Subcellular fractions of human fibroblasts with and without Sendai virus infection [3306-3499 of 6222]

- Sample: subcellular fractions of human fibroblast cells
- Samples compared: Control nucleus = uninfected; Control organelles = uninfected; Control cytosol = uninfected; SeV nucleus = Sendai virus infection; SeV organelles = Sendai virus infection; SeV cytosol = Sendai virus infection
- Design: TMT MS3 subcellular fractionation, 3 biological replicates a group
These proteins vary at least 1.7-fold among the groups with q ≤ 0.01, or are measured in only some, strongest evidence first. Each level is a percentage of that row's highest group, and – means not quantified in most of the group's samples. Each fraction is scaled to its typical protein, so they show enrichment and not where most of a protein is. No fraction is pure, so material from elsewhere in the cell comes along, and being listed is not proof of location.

| Gene name | Accession | Protein | Control nucleus | Control organelles | Control cytosol | SeV nucleus | SeV organelles | SeV cytosol |
| --- | --- | --- | --- | --- | --- | --- | --- | --- |
| ACADS | P16219 | Short-chain specific acyl-CoA dehydrogenase, mitochondrial | 77 | 100 | 28 | 65 | 86 | 29 |
| TRAP1 | Q12931 | Heat shock protein 75 kDa, mitochondrial | 64 | 100 | 20 | 59 | 81 | 22 |
| SGSH | P51688 | N-sulphoglucosamine sulphohydrolase | 40 | 100 | 28 | 41 | 92 | 33 |
| BST1 | Q10588 | ADP-ribosyl cyclase/cyclic ADP-ribose hydrolase 2 | 61 | 100 | 29 | 64 | 99 | 27 |
| TBCC | Q15814 | Tubulin-specific chaperone C | 21 | 30 | 100 | 18 | 34 | 96 |
| TXNIP | Q9H3M7 | Thioredoxin-interacting protein | 76 | 100 | 28 | 56 | 72 | 23 |
| MED4 | Q9NPJ6 | Mediator of RNA polymerase II transcription subunit 4 | 97 | 25 | 54 | 100 | 24 | 46 |
| PI4KB | Q9UBF8 | Phosphatidylinositol 4-kinase beta | 32 | 50 | 100 | 27 | 50 | 94 |
| GOLM1 | Q8NBJ4 | Golgi membrane protein 1 | 41 | 85 | 25 | 39 | 100 | 26 |
| BNIP1 | Q12981 | Vesicle transport protein SEC20 | 70 | 100 | 19 | 71 | 94 | 20 |
| DVL3 | Q92997 | Segment polarity protein dishevelled homolog DVL-3 | 26 | 26 | 100 | 27 | 29 | 100 |
| ACAD11 | Q709F0 | Acyl-CoA dehydrogenase family member 11 | 70 | 100 | 31 | 66 | 91 | 36 |
| CLSPN | Q9HAW4 | Claspin | 93 | 26 | 90 | 92 | 26 | 100 |
| ECSIT | Q9BQ95 | Evolutionarily conserved signaling intermediate in Toll pathway, mitochondrial | 68 | 100 | 26 | 68 | 85 | 26 |
| MED15 | Q96RN5 | Mediator of RNA polymerase II transcription subunit 15 | 97 | 38 | 29 | 100 | 32 | 24 |
| CD99 | P14209 | CD99 antigen | 73 | 93 | 30 | 82 | 100 | 30 |
| PSMD14 | O00487 | 26S proteasome non-ATPase regulatory subunit 14 | 33 | 32 | 100 | 34 | 29 | 100 |
| PNPT1 | Q8TCS8 | Polyribonucleotide nucleotidyltransferase 1, mitochondrial | 84 | 100 | 30 | 86 | 99 | 31 |
| MLYCD | O95822 | Malonyl-CoA decarboxylase, mitochondrial | 86 | 100 | 28 | 85 | 97 | 25 |
| SEPTIN9 | Q9UHD8 | Septin-9 | 100 | 90 | 27 | 92 | 91 | 26 |
| XPO1 | O14980 | Exportin-1 | 39 | 26 | 83 | 43 | 29 | 100 |
| SOS1 | Q07889 | Son of sevenless homolog 1 | 28 | 56 | 100 | 31 | 57 | 100 |
| ZNF618 | Q5T7W0 | Zinc finger protein 618 | 79 | 24 | 24 | 100 | 25 | 24 |
| KHDRBS3 | O75525 | KH domain-containing, RNA-binding, signal transduction-associated protein 3 | 100 | 27 | 19 | 87 | 21 | 19 |
| SRGAP2 | O75044 | SLIT-ROBO Rho GTPase-activating protein 2 | 31 | 70 | 100 | 34 | 79 | 99 |
| ARFGAP1 | Q8N6T3 | ADP-ribosylation factor GTPase-activating protein 1 | 25 | 40 | 100 | 28 | 42 | 84 |
| CNST | Q6PJW8 | Consortin | 72 | 100 | 26 | 75 | 91 | 26 |
| ACAD9 | Q9H845 | Complex I assembly factor ACAD9, mitochondrial | 74 | 100 | 30 | 70 | 88 | 27 |
| PTK2 | Q05397 | Focal adhesion kinase 1 | 32 | 47 | 100 | 34 | 49 | 91 |
| INTS10 | Q9NVR2 | Integrator complex subunit 10 | 100 | 31 | 29 | 98 | 23 | 31 |
| NOB1 | Q9ULX3 | RNA-binding protein NOB1 | 29 | 46 | 95 | 34 | 48 | 100 |
| PLOD1 | Q02809 | Procollagen-lysine,2-oxoglutarate 5-dioxygenase 1 | 88 | 100 | 32 | 77 | 98 | 34 |
| PTPN14 | Q15678 | Tyrosine-protein phosphatase non-receptor type 14 | 29 | 83 | 100 | 30 | 68 | 100 |
| TAF5 | Q15542 | Transcription initiation factor TFIID subunit 5 | 100 | 25 | 20 | 87 | 18 | 15 |
| COPS3 | Q9UNS2 | COP9 signalosome complex subunit 3 | 48 | 31 | 97 | 46 | 28 | 100 |
| CMSS1 | Q9BQ75 | Protein CMSS1 | 100 | 33 | 20 | 88 | 26 | 19 |
| DNAJA2 | O60884 | DnaJ homolog subfamily A member 2 | 31 | 53 | 100 | 33 | 62 | 100 |
| RRP8 | O43159 | Ribosomal RNA-processing protein 8 | 86 | 27 | 37 | 100 | 24 | 35 |
| UBL5 | Q9BZL1 | Ubiquitin-like protein 5 | 45 | 29 | 98 | 45 | 27 | 100 |
| NUP35 | Q8NFH5 | Nucleoporin NUP35 | 93 | 37 | 20 | 100 | 22 | 14 |
| MIF4GD | A9UHW6 | MIF4G domain-containing protein | 28 | 27 | 96 | 33 | 28 | 100 |
| SERINC3 | Q13530 | Serine incorporator 3 | 41 | 100 | 23 | 40 | 83 | 27 |
| NFS1 | Q9Y697 | Cysteine desulfurase | 93 | 100 | 34 | 86 | 91 | 35 |
| ACOT9 | Q9Y305 | Acyl-coenzyme A thioesterase 9, mitochondrial | 68 | 100 | 25 | 62 | 89 | 24 |
| PXDN | Q92626 | Peroxidasin homolog | 50 | 100 | 36 | 48 | 99 | 38 |
| XRCC5 | P13010 | X-ray repair cross-complementing protein 5 | 100 | 35 | 41 | 97 | 31 | 40 |
| ANKRD13D | Q6ZTN6 | Ankyrin repeat domain-containing protein 13D | 24 | 46 | 100 | 25 | 52 | 92 |
| RXRB | P28702 | Retinoic acid receptor RXR-beta | 89 | 28 | 23 | 100 | 23 | 27 |
| GPATCH2 | Q9NW75 | G patch domain-containing protein 2 | 51 | 25 | 98 | 55 | 24 | 100 |
| PSMD8 | P48556 | 26S proteasome non-ATPase regulatory subunit 8 | 31 | 33 | 92 | 32 | 31 | 100 |
| EP400 | Q96L91 | E1A-binding protein p400 | 100 | 34 | 34 | 96 | 32 | 32 |
| RPS15A | P62244 | Small ribosomal subunit protein uS8 | 48 | 93 | 36 | 45 | 100 | 32 |
| DECR2 | Q9NUI1 | Peroxisomal 2,4-dienoyl-CoA reductase [(3E)-enoyl-CoA-producing] | 85 | 100 | 23 | 83 | 89 | 21 |
| EXOC1 | Q9NV70 | Exocyst complex component 1 | 59 | 100 | 30 | 57 | 91 | 28 |
| SYNE1 | Q8NF91 | Nesprin-1 | 100 | 39 | 35 | 93 | 32 | 34 |
| DMAC2 | Q9NW81 | Distal membrane-arm assembly complex protein 2 | 100 | 69 | 15 | 90 | 60 | 12 |
| AP4E1 | Q9UPM8 | AP-4 complex subunit epsilon-1 | 23 | 55 | 96 | 24 | 60 | 100 |
| ABCB7 | O75027 | Iron-sulfur clusters transporter ABCB7, mitochondrial | 84 | 100 | 29 | 80 | 96 | 27 |
| ZNF512 | Q96ME7 | Zinc finger protein 512 | 100 | 18 | 34 | 91 | 21 | 28 |
| BCS1L | Q9Y276 | Mitochondrial chaperone BCS1 | 71 | 100 | 25 | 67 | 82 | 22 |
| OCIAD2 | Q56VL3 | OCIA domain-containing protein 2 | 63 | 100 | 15 | 62 | 81 | 14 |
| COG2 | Q14746 | Conserved oligomeric Golgi complex subunit 2 | 33 | 66 | 92 | 31 | 69 | 100 |
| SRSF8 | Q9BRL6 | Serine/arginine-rich splicing factor 8 | 54 | 18 | 49 | 52 | 15 | 100 |
| MADD | Q8WXG6 | MAP kinase-activating death domain protein | 25 | 45 | 100 | 26 | 47 | 100 |
| TERF2IP | Q9NYB0 | Telomeric repeat-binding factor 2-interacting protein 1 | 94 | 28 | 75 | 100 | 27 | 84 |
| ECHS1 | P30084 | Enoyl-CoA hydratase, mitochondrial | 84 | 100 | 32 | 76 | 90 | 31 |
| NIP7 | Q9Y221 | 60S ribosome subunit biogenesis protein NIP7 homolog | 100 | 24 | 19 | 94 | 17 | 16 |
| MTMR12 | Q9C0I1 | Myotubularin-related protein 12 | 28 | 50 | 100 | 29 | 51 | 98 |
| INO80D | Q53TQ3 | INO80 complex subunit D | 87 | 25 | 24 | 100 | 24 | 20 |
| NCBP1 | Q09161 | Nuclear cap-binding protein subunit 1 | 100 | 27 | 45 | 88 | 24 | 47 |
| MSN | P26038 | Moesin | 32 | 65 | 96 | 33 | 69 | 100 |
| DHRS7 | Q9Y394 | Dehydrogenase/reductase SDR family member 7 | 73 | 100 | 37 | 73 | 98 | 23 |
| INTS7 | Q9NVH2 | Integrator complex subunit 7 | 99 | 27 | 37 | 100 | 25 | 35 |
| MND1 | Q9BWT6 | Meiotic nuclear division protein 1 homolog | 97 | 33 | 22 | 100 | 31 | 27 |
| LGALS3 | P17931 | Galectin-3 | 37 | 66 | 99 | 30 | 50 | 100 |
| MPG | P29372 | DNA-3-methyladenine glycosylase | 100 | 50 | 25 | 90 | 46 | 25 |
| UACA | Q9BZF9 | Uveal autoantigen with coiled-coil domains and ankyrin repeats | 91 | 100 | 33 | 79 | 98 | 33 |
| CYBRD1 | Q53TN4 | Plasma membrane ascorbate-dependent reductase CYBRD1 | 80 | 95 | 22 | 82 | 100 | 23 |
| EYA3 | Q99504 | Protein phosphatase EYA3 | 54 | 25 | 100 | 56 | 27 | 90 |
| MRPL13 | Q9BYD1 | Large ribosomal subunit protein uL13m | 95 | 100 | 31 | 91 | 92 | 27 |
| CSTF1 | Q05048 | Cleavage stimulation factor subunit 1 | 100 | 26 | 31 | 87 | 19 | 25 |
| NFXL1 | Q6ZNB6 | NF-X1-type zinc finger protein NFXL1 | 99 | 93 | 31 | 93 | 100 | 28 |
| INTS1 | Q8N201 | Integrator complex subunit 1 | 100 | 33 | 37 | 94 | 30 | 37 |
| BRPF1 | P55201 | Peregrin | 91 | 28 | 25 | 100 | 25 | 25 |
| MRPL1 | Q9BYD6 | Large ribosomal subunit protein uL1m | 84 | 100 | 14 | 75 | 91 | 15 |
| CAB39L | Q9H9S4 | Calcium-binding protein 39-like | 27 | 40 | 95 | 28 | 47 | 100 |
| ORC2 | Q13416 | Origin recognition complex subunit 2 | 86 | 23 | 25 | 100 | 22 | 22 |
| MRPL24 | Q96A35 | Large ribosomal subunit protein uL24m | 79 | 100 | 23 | 86 | 91 | 25 |
| MAP1A | P78559 | Microtubule-associated protein 1A | 33 | 60 | 100 | 31 | 53 | 96 |
| PIK3CB | P42338 | Phosphatidylinositol 4,5-bisphosphate 3-kinase catalytic subunit beta isoform | 30 | 51 | 90 | 28 | 53 | 100 |
| UBA52 | P62987 | Ubiquitin-ribosomal protein eL40 fusion protein | 31 | 79 | 17 | 21 | 100 | 19 |
| DHODH | Q02127 | Dihydroorotate dehydrogenase (quinone), mitochondrial | 77 | 100 | 30 | 71 | 91 | 28 |
| DDR2 | Q16832 | Discoidin domain-containing receptor 2 | 54 | 100 | 18 | 50 | 97 | 18 |
| PITPNM1 | O00562 | Membrane-associated phosphatidylinositol transfer protein 1 | 22 | 35 | 98 | 25 | 32 | 100 |
| UQCRFS1 | P47985 | Cytochrome b-c1 complex subunit Rieske, mitochondrial | 78 | 99 | 24 | 67 | 100 | 26 |
| SMTN | P53814 | Smoothelin | 95 | 38 | 32 | 100 | 38 | 32 |
| GRK2 | P25098 | Beta-adrenergic receptor kinase 1 | 35 | 41 | 79 | 32 | 39 | 100 |
| ID1 | P41134 | DNA-binding protein inhibitor ID-1 | 53 | 25 | 100 | 31 | 15 | 60 |
| MYL6B | P14649 | Myosin light chain 6B | 48 | 30 | 100 | 49 | 30 | 96 |
| RAPGEF1 | Q13905 | Rap guanine nucleotide exchange factor 1 | 27 | 57 | 100 | 27 | 51 | 89 |
| CEBPD | P49716 | CCAAT/enhancer-binding protein delta | 47 | 29 | 16 | 100 | 35 | 22 |
| TRIR | Q9BQ61 | Telomerase RNA component interacting RNase | 100 | 19 | 52 | 100 | 21 | 56 |
| HOMER3 | Q9NSC5 | Homer protein homolog 3 | 35 | 66 | 88 | 32 | 64 | 100 |
| PDPR | Q8NCN5 | Pyruvate dehydrogenase phosphatase regulatory subunit, mitochondrial | 75 | 100 | 32 | 68 | 85 | 32 |
| COLGALT1 | Q8NBJ5 | Procollagen galactosyltransferase 1 | 83 | 100 | 31 | 83 | 95 | 30 |
| GMEB2 | Q9UKD1 | Glucocorticoid modulatory element-binding protein 2 | 99 | 25 | 39 | 100 | 25 | 40 |
| NCAPD2 | Q15021 | Condensin complex subunit 1 | 35 | 56 | 100 | 35 | 59 | 99 |
| CAVIN1 | Q6NZI2 | Caveolae-associated protein 1 | 70 | 100 | 31 | 70 | 90 | 30 |
| COG4 | Q9H9E3 | Conserved oligomeric Golgi complex subunit 4 | 36 | 66 | 100 | 33 | 68 | 98 |
| TWIST1 | Q15672 | Twist-related protein 1 | 87 | 26 | 19 | 100 | 27 | 18 |
| FCF1 | Q9Y324 | rRNA-processing protein FCF1 homolog | 88 | 19 | 18 | 100 | 16 | 17 |
| ATF7 | P17544 | Cyclic AMP-dependent transcription factor ATF-7 | 100 | 24 | 31 | 82 | 17 | 34 |
| RAB35 | Q15286 | Ras-related protein Rab-35 | 48 | 97 | 19 | 43 | 100 | 22 |
| VSIR | Q9H7M9 | V-type immunoglobulin domain-containing suppressor of T-cell activation | 41 | 100 | 23 | 34 | 97 | 27 |
| CPXM2 | Q8N436 | Inactive carboxypeptidase-like protein X2 | 31 | 95 | 36 | 33 | 100 | 43 |
| DNAJB14 | Q8TBM8 | DnaJ homolog subfamily B member 14 | 97 | 90 | 29 | 100 | 96 | 25 |
| NCL | P19338 | Nucleolin | 81 | 32 | 85 | 71 | 32 | 100 |
| STK38 | Q15208 | Serine/threonine-protein kinase 38 | 32 | 39 | 95 | 33 | 44 | 100 |
| ERCC6 | Q03468 | DNA excision repair protein ERCC-6 | 91 | 30 | 65 | 100 | 25 | 63 |
| ZNF22 | P17026 | Zinc finger protein 22 | 86 | 25 | 20 | 100 | 17 | 18 |
| DTWD1 | Q8N5C7 | tRNA-uridine aminocarboxypropyltransferase 1 | 46 | 22 | 94 | 39 | 25 | 100 |
| FAIM | Q9NVQ4 | Fas apoptotic inhibitory molecule 1 | 22 | 24 | 100 | 22 | 26 | 99 |
| SEC23A | Q15436 | Protein transport protein Sec23A | 36 | 95 | 73 | 36 | 100 | 74 |
| PCBP1 | Q15365 | Poly(rC)-binding protein 1 | 42 | 34 | 100 | 41 | 37 | 98 |
| STIM1 | Q13586 | Stromal interaction molecule 1 | 73 | 100 | 28 | 77 | 98 | 29 |
| SLC19A1 | P41440 | Reduced folate transporter | 61 | 97 | 21 | 62 | 100 | 23 |
| RECK | O95980 | Reversion-inducing cysteine-rich protein with Kazal motifs | 54 | 100 | 27 | 55 | 98 | 30 |
| TMED10 | P49755 | Transmembrane emp24 domain-containing protein 10 | 52 | 96 | 25 | 52 | 100 | 26 |
| TINF2 | Q9BSI4 | TERF1-interacting nuclear factor 2 | 80 | 22 | 23 | 100 | 25 | 28 |
| MRPS26 | Q9BYN8 | Small ribosomal subunit protein mS26 | 75 | 100 | 26 | 68 | 85 | 26 |
| THYN1 | Q9P016 | Thymocyte nuclear protein 1 | 100 | 24 | 27 | 93 | 25 | 26 |
| MRPL38 | Q96DV4 | Large ribosomal subunit protein mL38 | 80 | 100 | 24 | 67 | 90 | 27 |
| PRKD2 | Q9BZL6 | Serine/threonine-protein kinase D2 | 23 | 29 | 90 | 25 | 39 | 100 |
| SDF4 | Q9BRK5 | 45 kDa calcium-binding protein | 42 | 100 | 35 | 38 | 86 | 36 |
| SERBP1 | Q8NC51 | SERPINE1 mRNA-binding protein 1 | 41 | 100 | 36 | 43 | 91 | 32 |
| COL14A1 | Q05707 | Collagen alpha-1(XIV) chain | 69 | 97 | 31 | 65 | 100 | 30 |
| NFIC | P08651 | Nuclear factor 1 C-type | 100 | 21 | 25 | 80 | 20 | 26 |
| SELENOK | Q9Y6D0 | Selenoprotein K | 79 | 100 | 15 | 77 | 100 | 14 |
| ALG1 | Q9BT22 | Chitobiosyldiphosphodolichol beta-mannosyltransferase | 81 | 100 | 20 | 73 | 90 | 19 |
| EIF4B | P23588 | Eukaryotic translation initiation factor 4B | 33 | 47 | 100 | 33 | 45 | 95 |
| CDK7 | P50613 | Cyclin-dependent kinase 7 | 100 | 25 | 45 | 86 | 19 | 46 |
| MMS19 | Q96T76 | MMS19 nucleotide excision repair protein homolog | 27 | 33 | 92 | 29 | 34 | 100 |
| GNA13 | Q14344 | Guanine nucleotide-binding protein subunit alpha-13 | 58 | 100 | 23 | 57 | 95 | 23 |
| LANCL2 | Q9NS86 | LanC-like protein 2 | 28 | 27 | 100 | 28 | 31 | 92 |
| TXN2 | Q99757 | Thioredoxin, mitochondrial | 80 | 100 | 32 | 66 | 90 | 29 |
| GIGYF1 | O75420 | GRB10-interacting GYF protein 1 | 26 | 41 | 98 | 28 | 44 | 100 |
| PMS1 | P54277 | PMS1 protein homolog 1 | 89 | 30 | 43 | 100 | 26 | 43 |
| SLC25A31 | Q9H0C2 | ADP/ATP translocase 4 | 72 | 100 | 25 | 82 | 83 | 27 |
| INTS13 | Q9NVM9 | Integrator complex subunit 13 | 100 | 34 | 33 | 98 | 28 | 31 |
| MED16 | Q9Y2X0 | Mediator of RNA polymerase II transcription subunit 16 | 99 | 33 | 31 | 100 | 31 | 28 |
| DCAF13 | Q9NV06 | DDB1- and CUL4-associated factor 13 | 95 | 30 | 29 | 100 | 26 | 28 |
| MAP3K6 | O95382 | Mitogen-activated protein kinase kinase kinase 6 | 26 | 34 | 96 | 26 | 34 | 100 |
| AUP1 | Q9Y679 | Lipid droplet-regulating VLDL assembly factor AUP1 | 100 | 97 | 20 | 98 | 89 | 19 |
| NDUFC2 | O95298 | NADH dehydrogenase [ubiquinone] 1 subunit C2 | 72 | 100 | 16 | 68 | 96 | 16 |
| VPS41 | P49754 | Vacuolar protein sorting-associated protein 41 homolog | 35 | 100 | 37 | 32 | 97 | 37 |
| CCT7 | Q99832 | T-complex protein 1 subunit eta | 32 | 63 | 99 | 34 | 59 | 100 |
| DIMT1 | Q9UNQ2 | Dimethyladenosine transferase | 85 | 40 | 22 | 100 | 24 | 22 |
| PDIA5 | Q14554 | Protein disulfide-isomerase A5 | 95 | 100 | 24 | 88 | 87 | 27 |
| NHERF2 | Q15599 | Na(+)/H(+) exchange regulatory cofactor NHE-RF2 | 100 | 82 | 40 | 93 | 89 | 32 |
| GPR107 | Q5VW38 | Protein GPR107 | 33 | 97 | 32 | 34 | 100 | 28 |
| CRBN | Q96SW2 | Protein cereblon | 27 | 28 | 100 | 26 | 27 | 91 |
| PLD1 | Q13393 | Phospholipase D1 | 36 | 100 | 33 | 35 | 98 | 26 |
| FLCN | Q8NFG4 | Folliculin | 25 | 32 | 100 | 25 | 38 | 88 |
| DYNC1I2 | Q13409 | Cytoplasmic dynein 1 intermediate chain 2 | 32 | 45 | 100 | 33 | 48 | 98 |
| SLC25A6 | P12236 | ADP/ATP translocase 3 | 73 | 100 | 13 | 65 | 86 | 12 |
| PSMD6 | Q15008 | 26S proteasome non-ATPase regulatory subunit 6 | 43 | 34 | 100 | 44 | 34 | 92 |
| PITRM1 | Q5JRX3 | Presequence protease, mitochondrial | 85 | 100 | 30 | 78 | 84 | 28 |
| ARHGEF11 | O15085 | Rho guanine nucleotide exchange factor 11 | 29 | 38 | 95 | 31 | 44 | 100 |
| NT5DC2 | Q9H857 | 5'-nucleotidase domain-containing protein 2 | 71 | 100 | 29 | 64 | 92 | 30 |
| ADPGK | Q9BRR6 | ADP-dependent glucokinase | 82 | 92 | 32 | 100 | 92 | 30 |
| NSMCE4A | Q9NXX6 | Non-structural maintenance of chromosomes element 4 homolog A | 73 | 24 | 25 | 100 | 17 | 23 |
| STX5 | Q13190 | Syntaxin-5 | 52 | 98 | 33 | 54 | 100 | 35 |
| BUD13 | Q9BRD0 | BUD13 homolog | 71 | 20 | 16 | 100 | 14 | 17 |
| CTSK | P43235 | Cathepsin K | 39 | 100 | 23 | 40 | 85 | 28 |
| PRIM1 | P49642 | DNA primase small subunit | 88 | 34 | 100 | 80 | 32 | 95 |
| CYCS | P99999 | Cytochrome c | 96 | 100 | 29 | 90 | 81 | 30 |
| SRSF3 | P84103 | Serine/arginine-rich splicing factor 3 | 99 | 32 | 26 | 100 | 27 | 27 |
| PRRC1 | Q96M27 | Protein PRRC1 | 32 | 100 | 94 | 32 | 96 | 81 |
| EIF1AX | P47813 | Eukaryotic translation initiation factor 1A, X-chromosomal | 32 | 61 | 100 | 29 | 57 | 97 |
| ERP29 | P30040 | Endoplasmic reticulum resident protein 29 | 82 | 100 | 34 | 79 | 96 | 35 |
| PDF | Q9HBH1 | Peptide deformylase, mitochondrial | 74 | 96 | 23 | 72 | 100 | 28 |
| PACS1 | Q6VY07 | Phosphofurin acidic cluster sorting protein 1 | 29 | 50 | 93 | 31 | 56 | 100 |
| TCP1 | P17987 | T-complex protein 1 subunit alpha | 32 | 66 | 100 | 35 | 60 | 92 |
| ARL15 | Q9NXU5 | ADP-ribosylation factor-like protein 15 | 54 | 95 | 27 | 55 | 100 | 26 |
| DPP8 | Q6V1X1 | Dipeptidyl peptidase 8 | 22 | 13 | 94 | 23 | 14 | 100 |
| CEP170B | Q9Y4F5 | Centrosomal protein of 170 kDa protein B | 27 | 40 | 100 | 31 | 51 | 95 |
| DHRS1 | Q96LJ7 | Dehydrogenase/reductase SDR family member 1 | 89 | 100 | 22 | 78 | 92 | 20 |
| P4HA2 | O15460 | Prolyl 4-hydroxylase subunit alpha-2 | 100 | 97 | 29 | 100 | 99 | 28 |
| FTH1 | P02794 | Ferritin heavy chain | 22 | 71 | 100 | 24 | 66 | 87 |
| EIPR1 | Q53HC9 | EARP and GARP complex-interacting protein 1 | 29 | 79 | 81 | 29 | 78 | 100 |
| RPF2 | Q9H7B2 | Ribosome production factor 2 homolog | 85 | 23 | 21 | 100 | 20 | 18 |
| GID8 | Q9NWU2 | Glucose-induced degradation protein 8 homolog | 87 | 31 | 100 | 83 | 28 | 92 |
| SMPD4 | Q9NXE4 | Sphingomyelin phosphodiesterase 4 | 99 | 48 | 25 | 100 | 45 | 25 |
| SND1 | Q7KZF4 | Staphylococcal nuclease domain-containing protein 1 | 57 | 96 | 31 | 58 | 100 | 33 |